# Formaldehyde-induced DNA–protein crosslinks in wild-type and CSB-knockout human RPE1 cells during recovery

Serum-starved human RPE1 cells (TP53-deficient), either wild-type or lacking the transcription-coupled repair factor CSB, were given a pulse of 1.75 mM formaldehyde. They were collected immediately or after 3 or 6 hours in fresh medium. CSB senses RNA polymerase II stalled at DNA lesions. Proteins covalently crosslinked to DNA were isolated by embedding the cells in agarose, lysing them in detergent and electro-eluting the proteins that were not crosslinked, so each list reflects DNA-bound adducts rather than total cell protein.

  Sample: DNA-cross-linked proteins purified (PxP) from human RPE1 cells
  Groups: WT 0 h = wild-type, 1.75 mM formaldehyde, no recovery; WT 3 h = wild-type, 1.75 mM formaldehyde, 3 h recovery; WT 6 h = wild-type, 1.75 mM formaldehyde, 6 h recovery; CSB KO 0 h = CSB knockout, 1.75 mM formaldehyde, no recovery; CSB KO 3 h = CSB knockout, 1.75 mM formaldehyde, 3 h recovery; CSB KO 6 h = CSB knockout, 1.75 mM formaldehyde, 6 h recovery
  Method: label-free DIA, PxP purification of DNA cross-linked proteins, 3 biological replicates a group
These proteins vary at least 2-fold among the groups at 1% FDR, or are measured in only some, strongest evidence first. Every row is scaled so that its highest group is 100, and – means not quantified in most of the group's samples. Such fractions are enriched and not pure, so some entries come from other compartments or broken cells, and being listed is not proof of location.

| gene name | protein name | WT 0 h | WT 3 h | WT 6 h | CSB KO 0 h | CSB KO 3 h | CSB KO 6 h |
| --- | --- | --- | --- | --- | --- | --- | --- |
| BANF1 | Barrier-to-autointegration factor | 5 | 61 | 100 | 3 | 73 | 99 |
| HNRNPC | Heterogeneous nuclear ribonucleoproteins C1/C2 | 85 | 15 | 11 | 100 | 15 | 9 |
| HNRNPCL3/HNRNPCL1/HNRNPCL4 | Heterogeneous nuclear ribonucleoprotein C-like 3 | 100 | 17 | 12 | 63 | 17 | 9 |
| DHX9 | ATP-dependent RNA helicase A | 93 | 20 | 11 | 100 | 17 | 12 |
| TOP1 | DNA topoisomerase 1 | 75 | 12 | 5 | 100 | 19 | 6 |
| HNRNPM | Heterogeneous nuclear ribonucleoprotein M | 100 | 25 | 12 | 44 | 20 | 9 |
| HNRNPA0 | Heterogeneous nuclear ribonucleoprotein A0 | 79 | 14 | 11 | 100 | 28 | 12 |
| HNRNPR | Heterogeneous nuclear ribonucleoprotein R | 86 | 17 | 12 | 100 | 28 | 14 |
| HNRNPU | Heterogeneous nuclear ribonucleoprotein U | 100 | 20 | 12 | 73 | 17 | 11 |
| HNRNPA3 | Heterogeneous nuclear ribonucleoprotein A3 | 62 | 20 | 13 | 100 | 21 | 13 |
| RALY | RNA-binding protein Raly | 90 | 16 | 13 | 100 | 16 | 16 |
| BMS1 | Ribosome biogenesis protein BMS1 homolog | 100 | 33 | 22 | 68 | 21 | 12 |
| ZNF318 | Zinc finger protein 318 | 5 | 9 | – | – | – | 100 |
| EBNA1BP2 | Probable rRNA-processing protein EBP2 | 84 | 20 | 13 | 100 | 21 | 11 |
| PTBP1 | Polypyrimidine tract-binding protein 1 | 75 | 19 | 16 | 100 | 26 | 16 |
| RSL1D1 | Ribosomal L1 domain-containing protein 1 | 75 | 26 | 18 | 100 | 23 | 16 |
| DDX21 | Nucleolar RNA helicase 2 | 100 | 26 | 16 | 83 | 24 | 19 |
| ALYREF | THO complex subunit 4 | 37 | 17 | 12 | 100 | 48 | 10 |
| ILF2 | Interleukin enhancer-binding factor 2 | 94 | 26 | 16 | 100 | 29 | 19 |
| CEP152 | Centrosomal protein of 152 kDa | 79 | 19 | 13 | 100 | 41 | 23 |
| CEBPZ | CCAAT/enhancer-binding protein zeta | 81 | 23 | 13 | 100 | – | – |
| HNRNPA1 | Heterogeneous nuclear ribonucleoprotein A1 | 69 | 18 | 15 | 100 | 21 | 12 |
| GRSF1 | G-rich sequence factor 1 | 85 | 18 | 13 | 100 | 14 | – |
| SYNCRIP | Heterogeneous nuclear ribonucleoprotein Q | 69 | 21 | 17 | 100 | 28 | 19 |
| DHX30 | ATP-dependent RNA helicase DHX30 | 71 | 24 | 19 | 100 | 19 | – |
| MATR3 | Matrin-3 | 67 | 28 | 24 | 100 | 27 | 23 |
| ILF3 | Interleukin enhancer-binding factor 3 | 93 | 29 | 17 | 100 | 40 | 20 |
| GNL3 | Guanine nucleotide-binding protein-like 3 | 100 | 36 | 25 | 73 | 35 | 20 |
| MYEF2 | Myelin expression factor 2 | 52 | 20 | 16 | 100 | 36 | 22 |
| RBMX | RNA-binding motif protein, X chromosome | 67 | 25 | 18 | 100 | 31 | 19 |
| DDX5 | Probable ATP-dependent RNA helicase DDX5 | 71 | 30 | 19 | 100 | 42 | 24 |
| REXO4 | RNA exonuclease 4 | 100 | 17 | 11 | 72 | – | – |
| RBM14 | RNA-binding protein 14 | 93 | 33 | 24 | 100 | 40 | 28 |
| PDCD11 | Protein RRP5 homolog | 100 | 37 | 30 | 92 | 33 | 18 |
| DDX27 | Probable ATP-dependent RNA helicase DDX27 | 100 | 20 | 14 | 93 | – | – |
| RRS1 | Ribosome biogenesis regulatory protein homolog | 100 | 33 | 22 | 84 | – | – |
| RANBP2 | E3 SUMO-protein ligase RanBP2 | 86 | 30 | 20 | 100 | 24 | 17 |
| HNRNPL | Heterogeneous nuclear ribonucleoprotein L | 75 | 25 | 17 | 100 | 41 | 20 |
| RBM19 | Probable RNA-binding protein 19 | 100 | 18 | – | 88 | – | – |
| HNRNPK | Heterogeneous nuclear ribonucleoprotein K | 82 | 35 | 25 | 100 | 40 | 33 |
| WDR3 | WD repeat-containing protein 3 | 100 | 39 | 24 | 89 | – | 26 |
| NOC3L | Nucleolar complex protein 3 homolog | 87 | 33 | 19 | 100 | 44 | 18 |
| RBM28 | RNA-binding protein 28 | 100 | 20 | 16 | 81 | 24 | – |
| NRF1 | Nuclear respiratory factor 1 | 54 | 26 | 16 | 100 | 51 | 23 |
| CELF1 | CUGBP Elav-like family member 1 | 100 | 34 | 16 | 100 | – | – |
| NOP14 | Nucleolar protein 14 | 92 | 32 | 22 | 100 | – | – |
| HNRNPD | Heterogeneous nuclear ribonucleoprotein D0 | 71 | 23 | 16 | 100 | 26 | 18 |
| DDX24 | ATP-dependent RNA helicase DDX24 | 100 | 29 | 21 | 74 | – | – |
| POLDIP3 | Polymerase delta-interacting protein 3 | 74 | 37 | 25 | 100 | 59 | 37 |
| HNRNPLL | Heterogeneous nuclear ribonucleoprotein L-like | 61 | 43 | 30 | 100 | 46 | 28 |
| CEP192 | Centrosomal protein of 192 kDa | 89 | 19 | – | 100 | – | – |
| FBL | rRNA 2'-O-methyltransferase fibrillarin | 100 | 39 | 33 | 97 | 47 | 30 |
| DDX54 | ATP-dependent RNA helicase DDX54 | 100 | 38 | 24 | 89 | – | – |
| HSD17B11 | Estradiol 17-beta-dehydrogenase 11 | 52 | 91 | 100 | 18 | 47 | 51 |
| TXNRD1 | Thioredoxin reductase 1, cytoplasmic | 76 | 82 | 100 | 27 | 28 | 42 |
| DDX17 | Probable ATP-dependent RNA helicase DDX17 | 70 | 33 | 22 | 100 | 53 | 30 |
| ZNF462 | Zinc finger protein 462 | 96 | 35 | 18 | 100 | 49 | 23 |
| CTSH | Pro-cathepsin H | 23 | 38 | 50 | 42 | 84 | 100 |
| MPHOSPH10 | U3 small nucleolar ribonucleoprotein protein MPP10 | 92 | 32 | 21 | 100 | – | – |
| HNRNPDL | Heterogeneous nuclear ribonucleoprotein D-like | 100 | 49 | 32 | 98 | 49 | 26 |
| RRP1 | Ribosomal RNA processing protein 1 homolog A | 100 | 46 | 29 | 55 | 30 | 21 |
| PCM1 | Pericentriolar material 1 protein | 100 | 36 | 24 | 73 | 35 | 31 |
| FTSJ3 | pre-rRNA 2'-O-ribose RNA methyltransferase FTSJ3 | 100 | 43 | 26 | 81 | 37 | 22 |
| PCNT | Pericentrin | 92 | 42 | 34 | 100 | 42 | 28 |
| KRR1 | KRR1 small subunit processome component homolog | 100 | 29 | 22 | 80 | – | – |
| RPA1 | Replication protein A 70 kDa DNA-binding subunit | 48 | 25 | 20 | 100 | 41 | 29 |
| SERPINB2 | Plasminogen activator inhibitor 2 | – | 21 | 23 | 90 | 90 | 100 |
| SUPT5H | Transcription elongation factor SPT5 | 82 | 45 | 31 | 100 | 46 | 34 |
| PPAN | Suppressor of SWI4 1 homolog | 100 | 46 | 25 | 85 | 43 | – |
| SLC16A3 | Monocarboxylate transporter 4 | 48 | 57 | 94 | 22 | 100 | 68 |
| NONO | Non-POU domain-containing octamer-binding protein | 100 | 56 | 35 | 96 | 62 | 30 |
| RRP12 | RRP12-like protein | 97 | 47 | 33 | 100 | 45 | 26 |
| NOP2 | 28S rRNA (cytosine(4447)-C(5))-methyltransferase | 95 | 45 | 38 | 100 | 37 | 28 |
| RPL6 | Large ribosomal subunit protein eL6 | 84 | 43 | 36 | 100 | 43 | 30 |
| IGF2BP3 | Insulin-like growth factor 2 mRNA-binding protein 3 | 68 | 30 | 29 | 100 | 44 | 41 |
| MYBBP1A | Myb-binding protein 1A | 100 | 50 | 39 | 90 | 43 | 30 |
| HNRNPUL2 | Heterogeneous nuclear ribonucleoprotein U-like protein 2 | 73 | 40 | 33 | 100 | 38 | 35 |
| LRPPRC | Leucine-rich PPR motif-containing protein, mitochondrial | 91 | 48 | 37 | 100 | 44 | 37 |
| SFPQ | Splicing factor, proline- and glutamine-rich | 91 | 49 | 37 | 100 | 53 | 38 |
| XRCC6 | X-ray repair cross-complementing protein 6 | 69 | 43 | 34 | 100 | 46 | 38 |
| EIF3D | Eukaryotic translation initiation factor 3 subunit D | 91 | 38 | 40 | 100 | 32 | 37 |
| EIF1AY/EIF1AX | Eukaryotic translation initiation factor 1A, Y-chromosomal | 100 | 41 | 35 | 94 | 38 | 32 |
| TALDO1 | Transaldolase | 60 | 94 | 100 | 31 | 46 | 63 |
| CCAR2 | Cell cycle and apoptosis regulator protein 2 | 76 | 48 | 45 | 100 | 40 | 30 |
| RBM12 | RNA-binding protein 12 | 100 | 48 | 36 | 84 | 54 | 49 |
| ZC3H7B | Zinc finger CCCH domain-containing protein 7B | 100 | 44 | 36 | 95 | – | – |
| PES1 | Pescadillo homolog | 100 | 68 | 46 | 87 | 47 | 32 |
| NOP58 | Nucleolar protein 58 | 98 | 57 | 39 | 100 | 65 | 46 |
| AKAP8 | A-kinase anchor protein 8 | 78 | 50 | 39 | 100 | 72 | 54 |
| PURA | Transcriptional activator protein Pur-alpha | 72 | 36 | 47 | 100 | 46 | 44 |
| GTPBP4 | GTP-binding protein 4 | 99 | 63 | 41 | 100 | 59 | 35 |
| PYGB | Glycogen phosphorylase, brain form | 40 | 75 | 79 | 38 | 100 | 81 |
| CBX1 | Chromobox protein homolog 1 | 89 | 43 | 38 | 100 | 41 | 41 |
| RPL23A | Large ribosomal subunit protein uL23 | 100 | 44 | 39 | 98 | 43 | 39 |
| BUB1B | Mitotic checkpoint serine/threonine-protein kinase BUB1 beta | – | – | 44 | 100 | – | – |
| GLS | Glutaminase kidney isoform, mitochondrial | 79 | 100 | 95 | 46 | 60 | 54 |
| HDLBP | Vigilin | 89 | 52 | 52 | 100 | 48 | 53 |

Abundant nucleic-acid-binding proteins such as hnRNPs C, A1, M and U, DHX9, TOP1, ILF2/ILF3 and nucleolar factors like DDX21 and GNL3 peak right after formaldehyde and fall to roughly a tenth to a third of that level by 6 h in both genotypes, consistent with removal of the crosslinks. BANF1 behaves the opposite way, rising strongly during recovery in wild-type and knockout cells alike. The two genotypes are separately engineered cell lines, so small differences between them need not all reflect CSB.